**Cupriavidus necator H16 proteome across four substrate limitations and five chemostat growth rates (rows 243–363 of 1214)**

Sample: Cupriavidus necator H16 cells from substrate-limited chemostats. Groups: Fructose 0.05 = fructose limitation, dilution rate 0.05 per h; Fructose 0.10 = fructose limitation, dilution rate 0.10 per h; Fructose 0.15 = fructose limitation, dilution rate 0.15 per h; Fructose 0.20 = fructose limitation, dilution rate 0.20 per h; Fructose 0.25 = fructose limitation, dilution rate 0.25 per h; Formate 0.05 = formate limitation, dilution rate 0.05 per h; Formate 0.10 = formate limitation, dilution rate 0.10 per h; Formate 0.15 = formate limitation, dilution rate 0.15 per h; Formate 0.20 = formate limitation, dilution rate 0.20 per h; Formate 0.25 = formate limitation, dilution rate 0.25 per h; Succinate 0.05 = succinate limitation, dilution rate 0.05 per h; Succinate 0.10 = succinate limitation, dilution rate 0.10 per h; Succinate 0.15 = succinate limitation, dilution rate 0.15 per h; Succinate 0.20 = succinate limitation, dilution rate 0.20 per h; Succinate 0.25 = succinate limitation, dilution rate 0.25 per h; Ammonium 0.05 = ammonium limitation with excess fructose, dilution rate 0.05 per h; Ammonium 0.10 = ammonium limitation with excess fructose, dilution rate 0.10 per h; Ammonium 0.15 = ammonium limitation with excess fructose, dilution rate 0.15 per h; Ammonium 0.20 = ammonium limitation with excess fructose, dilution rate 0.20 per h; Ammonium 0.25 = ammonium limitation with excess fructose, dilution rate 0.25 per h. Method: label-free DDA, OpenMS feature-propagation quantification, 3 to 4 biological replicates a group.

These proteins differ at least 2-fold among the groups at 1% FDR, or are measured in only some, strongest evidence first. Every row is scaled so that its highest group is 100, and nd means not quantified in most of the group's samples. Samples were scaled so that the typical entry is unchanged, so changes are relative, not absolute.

gene	accession	name	Fructose 0.05	Fructose 0.10	Fructose 0.15	Fructose 0.20	Fructose 0.25	Formate 0.05	Formate 0.10	Formate 0.15	Formate 0.20	Formate 0.25	Succinate 0.05	Succinate 0.10	Succinate 0.15	Succinate 0.20	Succinate 0.25	Ammonium 0.05	Ammonium 0.10	Ammonium 0.15	Ammonium 0.20	Ammonium 0.25
copC	Q0JZ59	Copper homeostasis periplasmic binding protein CopC	8	34	43	24	20	28	17	46	72	50	43	31	37	37	15	29	94	74	100	72
lysA	Q7WXK3	Putative diaminopimelate decarboxylase	20	51	61	42	28	24	59	44	32	30	42	100	76	95	48	12	21	14	16	15
H16_B1448	Q0K188	Probable extra-cytoplasmic solute receptor	55	42	30	33	20	100	76	49	34	37	82	54	48	50	27	33	31	20	12	29
H16_A1649	Q0KB40	3-Demethylubiquinone-9 3-methyltransferase	71	59	45	26	24	100	42	25	20	20	67	41	30	22	11	85	61	28	28	21
narL2	Q0JYQ8	Response regulator transcription factor	19	27	41	100	64	19	11	28	68	43	12	15	29	72	83	11	8	14	37	22
fbp3	P19912	Fructose-1,6-bisphosphatase class 1 3	10	10	9	24	17	36	59	66	100	84	16	20	17	8	7	19	14	29	17	24
tatB	Q0K699	Sec-independent protein translocase protein TatB	8	97	61	17	21	5	20	15	16	20	2	9	12	10	18	90	22	96	100	62
H16_B1151	Q0K232	DUF1508 domain-containing protein	100	27	26	10	10	39	21	9	6	11	44	22	19	13	2	38	25	16	97	9
H16_B1187	Q0K1Z6	Crp/Fnr family transcriptional regulator	32	31	74	88	100	13	13	11	11	9	9	10	11	9	20	9	12	33	51	16
H16_A0042	Q0KFM7	Glutathionylspermidine synthase	12	11	18	100	6	6	7	12	10	12	7	11	14	18	63	<1	6	5	21	16
phaP1	Q0KBV4	Phasin	12	7	15	15	19	4	6	6	6	5	14	33	29	29	52	100	50	64	19	36
livK3	Q0JZN4	ABC-type transporter, periplasmic component: HAAT family	20	10	11	16	10	16	9	10	10	10	11	15	12	13	13	100	58	38	21	21
H16_B0179	Q0K4U4	Hemagglutinin	13	16	16	12	4	17	10	2	2	3	35	24	15	10	3	18	100	25	9	27
H16_B0385	Q0K490	3-Oxoacyl-[acyl-carrier-protein] reductase	19	25	30	43	47	13	18	27	32	32	32	33	36	76	100	18	6	8	17	18
icd2	Q0JZW1	Isocitrate dehydrogenase [NADP]	18	28	37	43	50	28	39	55	59	57	23	32	36	56	100	28	29	45	47	64
H16_B2351	Q0JYP1	SDR family NAD(P)-dependent oxidoreductase	100	16	9	18	8	21	7	9	10	<1	44	10	7	5	8	21	31	20	25	13
PHG329	Q7WX13	Fis family transcriptional regulator	2	23	42	70	nd	61	66	58	61	53	44	24	21	13	7	68	41	58	100	43
H16_A3022	Q0K7C4	ABC transporter permease	45	27	22	18	14	48	26	24	16	21	42	35	31	32	13	100	90	48	22	25
H16_A1004	Q0KCX5	Porin	57	40	45	29	41	5	7	8	12	8	14	15	17	10	15	100	89	69	79	67
fimD	Q0JZF2	Outer membrane fimbrial usher porin, FUP family	12	16	7	27	63	72	68	90	78	95	23	25	34	16	11	39	82	100	61	85
H16_A1253	Q0KC78	SulP family inorganic anion transporter	100	19	57	37	20	56	54	54	33	53	62	44	47	50	37	16	18	32	4	10
H16_B1778	Q0K0B4	Epoxide hydrolase	3	2	15	5	20	37	48	83	100	88	28	16	21	16	5	27	13	32	21	20
H16_A1618	Q0KB71	PA2169 family four-helix-bundle protein	100	20	19	38	10	11	21	5	6	4	30	32	14	20	14	5	3	2	11	9
gabT	Q0K2K2	4-Aminobutyrate aminotransferase	19	25	56	100	71	29	41	38	44	29	1	12	9	10	14	60	77	67	80	54
H16_B2024	Q0JZL8	PHA-granule associated protein 4	51	100	93	64	92	9	9	15	34	24	19	11	15	15	3	69	82	68	95	50
leuD4	Q0K567	3-isopropylmalate dehydratase small subunit	24	22	17	30	39	27	8	10	4	14	24	44	49	29	52	72	100	51	87	62
kguK	Q0K080	Putative 2-Ketogluconate kinase	9	11	33	40	40	30	46	74	100	77	27	49	45	60	98	8	31	19	30	40
kdpD1	Q0K8I9	histidine kinase	100	12	42	20	11	48	22	15	16	7	21	14	14	12	2	9	7	19	9	10
cbbS	Q59102	Ribulose bisphosphate carboxylase small subunit, plasmid	6	9	8	28	36	68	74	77	71	100	41	25	28	17	6	54	53	40	22	28
H16_A0303	Q0KEW7	UPF0250 protein H16_A0303	20	17	18	20	22	98	57	60	24	43	90	61	71	100	49	10	8	14	8	17
H16_B1000	Q0K2I3	Methanethiol oxidase	100	12	11	24	15	37	14	4	8	6	42	10	2	3	4	29	22	7	9	6
H16_A0005	Q0KFR4	Restriction endonuclease subunit S	11	13	30	100	42	8	7	5	10	7	6	18	19	50	74	6	8	13	15	18
hchA	Q0K1I7	Protein deglycase HchA	100	53	35	37	31	62	50	27	23	22	63	43	34	31	15	81	49	32	23	36
H16_B2173	Q0JZ69	Hopanoid biosynthesis associated protein HpnK	63	61	98	38	100	11	9	23	14	35	18	15	14	18	6	90	45	46	68	35
PHG120	Q7WXK4	Putative aldolase	28	66	100	37	28	15	57	27	26	22	50	97	64	47	38	14	9	10	21	25
H16_A2092	Q0K9Y0	Alpha/beta fold hydrolase	100	33	25	11	13	20	15	11	10	8	24	18	11	10	8	13	15	13	15	9
pyrX	Q0K7N3	Dihydroorotase	29	37	44	54	79	29	36	68	53	64	25	29	38	66	100	36	43	66	60	82
carB2	Q0K8Y0	Carbamoyl phosphate synthase large chain	30	25	30	58	100	23	24	29	40	44	19	27	31	38	73	58	50	50	60	62
H16_B0120	Q0K4Z8	PRC-barrel domain containing protein	37	8	2	5	8	8	13	4	2	8	20	6	8	7	17	100	72	40	72	35
cbbAP	Q59101	Fructose-bisphosphate aldolase, plasmid	29	18	19	20	24	57	69	68	96	80	30	33	26	13	3	78	100	90	47	45
cpaC3	Q0KCZ6	Flp pilus assembly protein secretin CpaC	91	81	64	57	63	15	22	23	15	21	100	73	57	50	44	63	22	23	59	62
H16_A1211	Q0KCB9	Universal stress protein	17	9	27	100	84	8	7	8	29	20	8	8	9	16	39	8	5	6	15	22
H16_A2998	Q0K7E7	DUF934 domain-containing protein	37	49	51	62	84	46	73	77	86	92	41	60	84	86	100	22	40	60	79	66
H16_A3626	Q0K5N8	YMGG-like Gly-zipper domain-containing protein	100	13	19	7	5	10	10	4	5	4	5	11	6	4	2	12	9	10	5	10
coxL2	Q0KDS2	Aerobic-type carbon monoxide dehydrogenase homolog, large subunit	72	38	30	26	27	35	27	26	20	17	31	26	19	20	16	100	60	42	31	36
H16_A2215	Q0K9K9	Dienelactone hydrolase family protein	66	54	33	20	14	87	56	41	27	28	100	55	47	45	19	68	34	24	14	20
H16_B0659	Q0K3G8	Enoyl-CoA hydratase family protein	22	<1	29	30	38	20	29	18	26	27	34	13	25	14	12	29	29	56	100	73
amtB	Q0KEU9	Ammonium transporter	100	60	32	17	18	10	7	2	5	5	15	6	6	2	3	23	22	24	10	13
kdpB	Q0K2T5	Potassium-transporting ATPase ATP-binding subunit	6	11	15	25	32	43	70	100	73	63	27	23	22	13	20	41	98	65	41	42
H16_B1999	Q0JZP3	Probable extra-cytoplasmic solute receptor	19	27	16	15	16	26	21	13	12	7	52	28	27	40	10	100	62	46	26	30
H16_A2430	Q0K902	DNA polymerase III subunit epsilon	29	23	94	39	81	7	20	18	90	58	5	22	12	11	30	33	26	22	100	33
tssE	Q0JYG1	Type VI secretion system baseplate subunit TssE	99	100	49	31	33	61	55	18	16	19	82	58	44	23	20	35	52	44	24	18
H16_A2290	Q0K9D5	Acyl carrier protein phosphodiesterase	40	28	17	8	9	100	47	28	15	8	61	9	7	10	7	88	13	10	11	11
gltB1	Q0K672	Glutamate synthase [NADPH] large chain	24	28	30	63	74	29	30	45	53	55	28	42	47	58	100	66	91	84	72	81
H16_A3655	Q0K5K9	ABC transporter substrate-binding protein	60	62	59	31	25	63	42	30	36	29	100	75	87	58	12	19	21	22	31	36
gltD	Q0K673	Glutamate synthase [NADPH] small chain	38	42	42	64	67	40	34	42	40	51	28	37	44	52	80	80	95	100	88	78
H16_A3346	Q0K6F6	Saccharopine dehydrogenase [NADP+,L-glutamate-forming]	27	100	81	59	37	30	13	11	10	10	85	50	56	35	12	44	25	37	26	31
H16_A3073	Q0K773	Hydantoin racemase	33	26	16	21	20	13	19	15	16	11	15	12	12	9	11	100	50	48	37	25
H16_A1799	Q0KAR7	Putative NAD(P)H nitroreductase YDGI	11	11	9	8	9	69	81	95	87	100	13	12	9	7	7	12	13	8	7	6
gloA5	Q0JYY7	Glyoxalase/bleomycin resistance/extradiol dioxygenase family protein	98	72	54	95	64	100	47	38	40	58	93	53	38	62	41	58	27	31	13	14
H16_A0198	Q0KF71	Probable extra-cytoplasmic solute receptor	67	58	69	69	54	100	63	51	74	77	71	76	86	94	32	16	29	34	44	55
gdhA1	Q0KEF0	Glutamate dehydrogenase	36	34	36	51	58	100	63	69	64	55	31	43	47	48	30	12	26	38	49	47
thrC	Q0K9F9	Threonine synthase	20	27	35	50	52	34	38	59	69	86	30	36	43	55	100	37	42	59	53	77
ltaA	Q0K830	L-threonine aldolase	23	16	39	100	31	7	7	9	11	8	8	10	11	17	57	7	6	6	12	17
H16_A1917	Q0KAF3	Glutamine amidotransferase	37	34	26	20	12	100	41	34	25	16	82	59	50	34	22	33	18	15	10	14
H16_B0575	Q0K3Q2	Uncharacterized protein	nd	nd	nd	15	16	7	5	2	2	17	nd	5	2	nd	nd	92	31	100	83	66
pcaJ	Q0K4S4	3-Oxoadipate CoA-transferase subunit B	19	21	13	32	21	16	5	4	7	12	26	37	25	24	55	56	63	33	100	30
H16_B1980	Q0JZR2	Indolepyruvate ferredoxin oxidoreductase	50	29	25	3	5	16	17	15	25	13	26	22	12	10	9	100	72	85	21	37
H16_B2180	Q0JZ62	Uncharacterized protein	100	62	98	12	25	37	28	14	15	11	36	29	20	12	4	16	36	21	11	16
H16_B2503	Q0JY89	DUF2271 domain-containing protein	30	34	39	17	13	36	89	74	57	45	96	100	78	67	30	17	27	22	28	22
carA	Q0K8X8	Carbamoyl phosphate synthase small chain	21	39	40	47	67	20	34	57	53	68	23	27	36	75	100	35	41	50	68	66
H16_B1078	Q0K2A5	Probable extra-cytoplasmic solute receptor	6	7	6	6	8	18	10	16	12	20	17	10	13	36	100	10	11	7	9	8
H16_B0557	Q0K3S0	Probable extra-cytoplasmic solute receptor	12	20	15	5	12	17	14	20	19	28	22	13	18	16	18	100	69	80	21	43
H16_B2052	Q0JZJ0	Predicted transcriptional regulator	7	100	44	94	71	7	15	38	63	58	27	79	68	74	54	18	14	6	26	27
osmY3	Q0KA54	BON domain-containing protein	15	18	19	20	46	92	47	31	37	54	33	47	100	41	55	3	9	7	29	2
H16_B2259	Q0JYY3	LysR family transcriptional regulator	4	14	13	14	22	43	23	37	78	58	30	27	31	77	54	62	85	72	100	96
H16_A0467	Q0KEF4	Thiamine pyrimidine synthase	21	18	12	14	9	8	14	10	12	8	15	16	10	10	15	32	100	79	28	28
H16_A0980	Q0KCZ8	Uncharacterized protein	100	74	52	44	35	13	13	23	9	23	79	71	62	62	32	29	28	26	17	29
H16_A1234	Q0KC97	CoA transferase	nd	nd	nd	17	18	16	10	14	10	3	25	23	30	26	15	2	9	2	100	<1
H16_A3361	Q0K6E1	Uncharacterized protein	10	63	75	100	66	11	22	33	23	19	25	47	39	42	41	4	13	13	41	34
H16_A0958	Q0KD19	Uncharacterized protein	100	46	31	14	13	37	22	9	9	11	58	26	17	13	9	33	34	20	19	19
cbbGP	P50322	Glyceraldehyde-3-phosphate dehydrogenase, plasmid	8	11	13	13	21	31	22	100	31	41	15	7	11	15	15	21	16	18	11	19
H16_B1652	Q0K0N7	3-hydroxyacyl-CoA dehydrogenase	100	44	28	21	16	56	45	25	21	19	54	47	53	13	8	69	84	51	12	19
H16_A0319	Q0KEV1	Hypothetical membrane associated protein	30	42	83	100	41	14	31	33	75	36	12	45	39	29	75	12	53	16	12	3
hrpA	Q0K983	ATP-dependent RNA helicase HrpA	36	52	61	100	35	8	29	13	12	13	28	27	35	27	60	13	4	17	24	14
apbC	Q0K2M3	Iron-sulfur cluster carrier protein	25	34	32	39	40	55	68	96	100	92	39	43	46	40	45	79	66	59	46	54
rpsU	Q0K8I8	Small ribosomal subunit protein bS21	35	42	47	82	83	10	25	31	37	32	18	26	36	32	100	24	49	82	75	86
parB2	Q7WX30	PRTRC system ParB family protein	13	18	22	25	21	11	10	10	13	12	17	20	19	20	23	12	36	51	100	85
cysB	Q0K9I8	CysB family HTH-type transcriptional regulator	42	63	52	63	62	25	28	20	21	13	34	39	64	82	85	45	100	84	70	69
H16_B1117	Q0K266	Phospholipid-binding protein	44	18	16	8	7	100	13	11	5	8	52	23	6	7	3	26	17	6	8	13
H16_A0361	Q0KEQ9	FAA hydrolase family protein	100	58	56	63	64	84	69	52	57	65	52	37	36	27	21	68	81	76	49	70
H16_B1276	Q0K1Q8	LysR family transcriptional regulator	100	23	25	7	7	78	19	13	8	17	2	15	4	7	3	75	35	41	24	25
gyrA	Q0KDI5	DNA gyrase subunit A	10	16	14	25	26	20	100	76	64	83	15	18	18	58	54	22	19	30	19	20
H16_B2250	Q0JYZ2	Glycosyl hydrolase	100	23	28	20	26	20	14	9	14	9	33	15	16	10	11	23	21	15	14	13
PHG222	Q7WSB2	Acyl-CoA dehydrogenase	29	100	90	86	62	18	10	6	4	4	23	13	15	7	11	12	13	14	36	37
H16_A1822	Q0KAP5	histidine kinase	58	36	18	56	100	11	22	15	22	19	13	14	18	17	30	2	5	26	5	5
cbxXP	Q04540	Protein CbxX, plasmid	17	17	20	34	37	47	74	74	85	100	52	42	49	30	38	29	35	33	18	14
racX	Q0JYH1	Aspartate racemase	98	100	49	36	19	21	26	14	16	16	34	33	30	13	21	17	47	34	44	24
H16_A1751	Q0KAV3	Cupin domain-containing protein	35	43	22	12	5	26	23	11	4	17	29	21	21	15	5	100	57	24	26	17
pobA	Q0JYV6	4-hydroxybenzoate 3-monooxygenase	12	60	72	41	73	11	23	26	29	14	100	35	42	37	19	4	8	4	4	7
H16_B0946	Q0K2N7	Dyp-type peroxidase	33	33	31	37	42	66	90	100	82	87	26	30	35	40	29	30	31	27	24	23
H16_A1331	Q0KC00	CoA transferase subunit A	7	14	9	7	7	31	19	16	14	19	30	33	27	40	100	26	25	16	8	10
hemN	O34162	Oxygen-independent coproporphyrinogen III oxidase	17	26	25	71	54	16	20	28	58	49	19	27	34	65	85	100	72	32	22	29
purB	Q0K722	Adenylosuccinate lyase	26	24	31	47	43	48	77	78	88	85	24	72	47	70	74	33	65	100	80	80
H16_A2257	Q0K9G7	ABC transporter permease	68	44	52	50	43	44	41	37	33	32	93	100	99	74	28	75	70	51	58	54
hisZ	Q0K971	ATP phosphoribosyltransferase regulatory subunit	30	42	52	68	67	42	47	67	80	76	40	55	59	72	100	22	34	42	58	56
gntT	Q0K1X7	Gluconate Transporter	49	70	95	55	76	10	11	6	8	6	9	50	18	5	25	50	24	100	63	45
H16_B2069	Q0JZH3	Acetylornithine deacetylase/Succinyl-diaminopimelate desuccinylase or related deacylas	27	30	30	52	100	9	12	12	20	16	17	24	26	30	50	21	27	38	41	34
H16_B2345	Q0JYP7	PRC-barrel domain containing protein	40	27	17	13	12	42	26	16	9	11	100	25	22	16	9	55	24	10	9	15
H16_B0739	Q0K388	Flavodoxin reductase (Ferredoxin-NADPH reductase) family 1	nd	nd	22	nd	100	<1	6	4	6	4	nd	2	6	6	6	nd	14	45	nd	nd
wcaA	Q0K7Q1	Glycosyltransferase involved in cell wall biogenesis	2	5	11	18	6	20	6	100	23	16	10	12	11	15	17	4	4	5	7	9
H16_B2023	Q0JZL9	Uncharacterized protein	nd	9	4	10	10	88	50	73	33	77	60	85	64	68	100	6	nd	10	5	21
H16_B1754	Q0K0D8	Probable extra-cytoplasmic solute receptor	62	21	97	62	68	49	48	54	35	40	59	76	81	100	65	10	7	14	20	18
fumA	Q0K8Q6	Fumarate hydratase class I	26	36	37	52	56	48	58	83	74	100	31	44	46	48	62	57	72	70	77	62
PHG233	Q7WXA4	Hemerythrin domain-containing protein	4	9	10	25	19	27	23	27	27	24	32	43	28	39	100	15	16	12	12	19
H16_A3032	Q0K7B4	Peptidyl-prolyl cis-trans isomerase	37	38	46	65	68	43	73	90	100	73	40	42	56	67	84	20	37	39	58	44
H16_B0202	Q0K4S1	Probable extra-cytoplasmic solute receptor	14	18	29	47	25	6	9	12	11	19	14	14	21	34	100	23	22	68	22	32
H16_B2533	Q0JY59	Probable extra-cytoplasmic solute receptor	30	28	14	6	16	31	31	23	22	26	71	100	75	54	15	8	44	26	26	17
H16_B2249	Q0JYZ3	MoaD/ThiS family protein	100	57	29	39	17	77	44	35	23	18	99	58	60	27	5	46	30	29	22	27
H16_A0083	Q0KFI6	Porin	11	8	6	6	42	24	10	15	50	21	17	14	15	15	11	100	43	27	15	9
H16_B0177	Q0K4U6	Dodecin domain-containing protein	92	62	33	45	28	56	29	22	16	16	75	40	35	24	8	100	43	50	61	44